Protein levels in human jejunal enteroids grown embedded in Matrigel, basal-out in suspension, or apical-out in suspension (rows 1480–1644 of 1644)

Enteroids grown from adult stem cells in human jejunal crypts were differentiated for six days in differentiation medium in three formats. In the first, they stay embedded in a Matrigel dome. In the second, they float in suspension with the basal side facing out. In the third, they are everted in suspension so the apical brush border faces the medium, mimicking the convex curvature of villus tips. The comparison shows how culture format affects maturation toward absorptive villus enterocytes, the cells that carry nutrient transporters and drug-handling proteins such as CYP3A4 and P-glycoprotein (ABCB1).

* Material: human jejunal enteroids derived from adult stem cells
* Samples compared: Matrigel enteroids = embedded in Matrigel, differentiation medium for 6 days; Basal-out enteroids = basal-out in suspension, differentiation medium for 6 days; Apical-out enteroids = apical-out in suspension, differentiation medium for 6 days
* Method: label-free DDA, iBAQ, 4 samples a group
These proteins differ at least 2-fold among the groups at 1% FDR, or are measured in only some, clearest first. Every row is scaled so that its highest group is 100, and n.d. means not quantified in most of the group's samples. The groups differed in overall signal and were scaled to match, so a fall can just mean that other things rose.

gene	name	Matrigel enteroids	Basal-out enteroids	Apical-out enteroids
TMEM201	Transmembrane protein 201	100	42	40
EMC4	ER membrane protein complex subunit 4	100	59	40
CDCP1	CUB domain-containing protein 1	80	100	37
ATP6V1D	V-type proton ATPase subunit D	37	50	100
MGAT5	Alpha-1,6-mannosylglycoprotein 6-beta-N-acetylglucosaminyltransferase A	100	100	43
TGM2	Protein-glutamine gamma-glutamyltransferase 2	37	48	100
RTN3	Reticulon-3	36	46	100
CPPED1	Serine/threonine-protein phosphatase CPPED1	40	60	100
Pigu	GPI-anchor transamidase component PIGU	100	85	49
ITSN2	Intersectin-2	39	48	100
PHF14	PHD finger protein 14	100	66	36
EPG5	Ectopic P granules protein 5 homolog	59	49	100
SLC35D1	Nucleotide sugar transporter SLC35D1	38	83	100
Hs2st1	Heparan sulfate 2-O-sulfotransferase 1	100	49	49
SLC38A10	Solute carrier family 38 member 10	45	68	100
DLGAP4	Disks large-associated protein 4	80	38	100
ARNT	Aryl hydrocarbon receptor nuclear translocator	100	48	41
LAP3	Cytosol aminopeptidase	50	72	100
PSMB5	Proteasome subunit beta type-5	100	48	62
DMAC2	Distal membrane-arm assembly complex protein 2	39	100	77
Fau	Ubiquitin-like FUBI-ribosomal protein eS30 fusion protein	100	73	49
RIPK1	Receptor-interacting serine/threonine-protein kinase 1	46	82	100
MUC1	Mucin-1	49	100	85
CETN2	Centrin-2	100	46	46
FHL2	Four and a half LIM domains protein 2	51	49	100
NOM1	Nucleolar MIF4G domain-containing protein 1	100	49	38
FBP1	Fructose-1,6-bisphosphatase 1	47	57	100
UNC93B1	Protein unc-93 homolog B1	43	55	100
RPA2	Replication protein A 32 kDa subunit	100	41	38
NPC1L1	NPC1-like intracellular cholesterol transporter 1	43	63	100
GCLM	Glutamate--cysteine ligase regulatory subunit	41	40	100
SRSF9	Serine/arginine-rich splicing factor 9	100	71	50
ARHGEF5	Rho guanine nucleotide exchange factor 5	42	88	100
WDR45B	WD repeat domain phosphoinositide-interacting protein 3	100	50	46
ISG20	Interferon-stimulated gene 20 kDa protein	44	100	51
TAF9/TAF9B	Transcription initiation factor TFIID subunit 9	100	91	47
TBCC	Tubulin-specific chaperone C	100	76	41
CCNL1	Cyclin-L1	100	74	45
CPSF3	Cleavage and polyadenylation specificity factor subunit 3	100	54	47
TIMM22	Mitochondrial import inner membrane translocase subunit Tim22	62	38	100
MRPL3	Large ribosomal subunit protein uL3m	100	75	38
LPGAT1	Acyl-CoA:lysophosphatidylglycerol acyltransferase 1	40	100	95
IPO13	Importin-13	41	100	57
ACAP2	Arf-GAP with coiled-coil, ANK repeat and PH domain-containing protein 2	44	72	100
NDFIP2	NEDD4 family-interacting protein 2	45	85	100
GC	Vitamin D-binding protein	38	75	100
YIF1A	Protein YIF1A	39	51	100
SERPINB9	Serpin B9	47	42	100
CFAP298	Cilia- and flagella-associated protein 298	100	89	47
STXBP2	Syntaxin-binding protein 2	49	77	100
Rbbp7	Histone-binding protein RBBP7	100	74	39
PTPN9	Tyrosine-protein phosphatase non-receptor type 9	40	54	100
PLRG1	Pleiotropic regulator 1	100	99	46
NUDT14	Uridine diphosphate glucose pyrophosphatase NUDT14	100	48	89
TMX2	Thioredoxin-related transmembrane protein 2	88	100	48
MAGI1	Membrane-associated guanylate kinase, WW and PDZ domain-containing protein 1	100	45	70
EVPL	Envoplakin	59	44	100
NCK2	Cytoplasmic protein NCK2	48	49	100
POLR2C	DNA-directed RNA polymerase II subunit RPB3	100	80	41
PELO	Protein pelota homolog	100	92	47
BRIX1	Ribosome biogenesis protein BRX1 homolog	100	93	50
KEAP1	Kelch-like ECH-associated protein 1	56	100	44
SRPRA	Signal recognition particle receptor subunit alpha	91	100	48
TOR1A	Torsin-1A	100	74	43
HEBP2	Heme-binding protein 2	46	60	100
ASNS	Asparagine synthetase [glutamine-hydrolyzing]	100	43	46
RAB43	Ras-related protein Rab-43	44	46	100
TMT1A	Thiol S-methyltransferase TMT1A	42	68	100
ERBIN	Erbin	44	100	83
SUMF1	Formylglycine-generating enzyme	100	55	47
CDK13	Cyclin-dependent kinase 13	100	95	48
EXT1	Exostosin-1	46	100	77
DLG3	Disks large homolog 3	97	100	47
BOD1L1	Biorientation of chromosomes in cell division protein 1-like 1	100	70	43
CLCN3	H(+)/Cl(-) exchange transporter 3	100	80	50
KIFBP	KIF-binding protein	100	94	41
CDC23	Cell division cycle protein 23 homolog	100	52	42
Rhoc	Rho-related GTP-binding protein RhoC	49	100	99
NUCKS1	Nuclear ubiquitous casein and cyclin-dependent kinase substrate 1	100	86	46
ARHGEF35	Rho guanine nucleotide exchange factor 35	43	73	100
SOD2	Superoxide dismutase [Mn], mitochondrial	47	61	100
RDH10	Retinol dehydrogenase 10	46	98	100
IRAK1	Interleukin-1 receptor-associated kinase 1	100	51	45
YTHDF1	YTH domain-containing family protein 1	100	48	71
PDCD4	Programmed cell death protein 4	48	85	100
Tubb2a	Tubulin beta-2A chain	45	98	100
TMT1B	Thiol S-methyltransferase TMT1B	100	42	73
FNDC3A	Fibronectin type-III domain-containing protein 3A	48	73	100
USP3	Ubiquitin carboxyl-terminal hydrolase 3	100	73	45
PURA	Transcriptional activator protein Pur-alpha	47	71	100
RPE	Ribulose-phosphate 3-epimerase	100	62	45
PSMG4	Proteasome assembly chaperone 4	100	82	46
DHCR24	Delta(24)-sterol reductase	100	63	47
RAB23	Ras-related protein Rab-23	100	50	56
TAX1BP3	Tax1-binding protein 3	44	59	100
SELENOO	Protein adenylyltransferase SelO, mitochondrial	60	100	47
CAPN7	Calpain-7	48	54	100
NAA25	N-alpha-acetyltransferase 25, NatB auxiliary subunit	100	63	48
POGZ	Pogo transposable element with ZNF domain	100	42	41
PDZD8	PDZ domain-containing protein 8	100	58	46
DIS3L2	DIS3-like exonuclease 2	54	45	100
GTF2F1	General transcription factor IIF subunit 1	73	100	47
MARK2	Serine/threonine-protein kinase MARK2	49	96	100
WDR4	tRNA (guanine-N(7)-)-methyltransferase non-catalytic subunit WDR4	100	72	47
DYM	Dymeclin	100	70	46
ALG2	Alpha-1,3/1,6-mannosyltransferase ALG2	42	79	100
PABPC4	Polyadenylate-binding protein 4	100	47	64
ZFYVE1	Zinc finger FYVE domain-containing protein 1	47	48	100
SEMA4G	Semaphorin-4G	47	80	100
VRK3	Serine/threonine-protein kinase VRK3	48	100	65
DDAH2	Putative hydrolase DDAH2	49	100	92
PPP4R2	Serine/threonine-protein phosphatase 4 regulatory subunit 2	100	75	46
SUN2	SUN domain-containing protein 2	91	100	46
GPD1L	Glycerol-3-phosphate dehydrogenase 1-like protein	49	68	100
ARHGEF7	Rho guanine nucleotide exchange factor 7	51	50	100
NLN	Neurolysin, mitochondrial	100	48	86
ARSA	Arylsulfatase A	49	64	100
ZER1	Protein zer-1 homolog	57	100	46
COX18	Cytochrome c oxidase assembly protein COX18, mitochondrial	60	100	43
COQ5	2-methoxy-6-polyprenyl-1,4-benzoquinol methylase, mitochondrial	50	100	97
TRIM11	E3 ubiquitin-protein ligase TRIM11	100	82	47
DHX29	ATP-dependent RNA helicase DHX29	100	65	49
CTBS	Di-N-acetylchitobiase	77	47	100
RFT1	Man(5)GlcNAc(2)-PP-dolichol translocation protein RFT1	100	74	45
Ap3s2	AP-3 complex subunit sigma-2	100	47	48
YTHDC1	YTH domain-containing protein 1	100	64	43
FAM3C	Protein FAM3C	48	46	100
HGH1	Protein HGH1 homolog	100	70	50
WASHC3	WASH complex subunit 3	74	47	100
SMPDL3B	Acid sphingomyelinase-like phosphodiesterase 3b	61	47	100
GPR180	Integral membrane protein GPR180	100	46	51
SNX27	Sorting nexin-27	48	100	100
PITHD1	PITH domain-containing protein 1	100	71	46
FBXO2	F-box only protein 2	67	49	100
VTI1B	Vesicle transport through interaction with t-SNAREs homolog 1B	79	46	100
BACC1	BPTF-associated chromatin complex component 1	100	65	46
GMIP	GEM-interacting protein	54	100	44
CIC	Protein capicua homolog	100	47	45
FNBP1	Formin-binding protein 1	45	55	100
CEP43	Centrosomal protein 43	46	64	100
NPEPL1	Probable aminopeptidase NPEPL1	47	82	100
GTF3C3	General transcription factor 3C polypeptide 3	100	67	45
CTSH	Pro-cathepsin H	54	49	100
CTTNBP2NL	CTTNBP2 N-terminal-like protein	47	100	57
ARSD	Arylsulfatase D	46	66	100
GPR89A/GPR89B	Golgi pH regulator A	47	62	100
ERO1A	ERO1-like protein alpha	49	83	100
LZIC	Protein LZIC	45	57	100
IFI35	Interferon-induced 35 kDa protein	47	100	88
RAB27B	Ras-related protein Rab-27B	49	58	100
PLOD2	Procollagen-lysine,2-oxoglutarate 5-dioxygenase 2	47	80	100
ZNFX1	NFX1-type zinc finger-containing protein 1	100	47	90
ACOX3	Peroxisomal acyl-coenzyme A oxidase 3	49	58	100
PALM3	Paralemmin-3	100	47	74
BIRC6	Dual E2 ubiquitin-conjugating enzyme/E3 ubiquitin-protein ligase BIRC6	100	98	50
PACS1	Phosphofurin acidic cluster sorting protein 1	49	62	100
RBM27	RNA-binding protein 27	82	48	100
DTX3L	E3 ubiquitin-protein ligase DTX3L	47	95	100
RCN2	Reticulocalbin-2	100	48	58
SYNE2	Nesprin-2	100	53	50
KPNA6	Importin subunit alpha-7	79	100	48
ATP6V1E1	V-type proton ATPase subunit E 1	49	56	100
FUNDC1	FUN14 domain-containing protein 1	50	81	100
HLA-B	HLA class I histocompatibility antigen, B alpha chain	49	77	100
TXN2	Thioredoxin, mitochondrial	49	60	100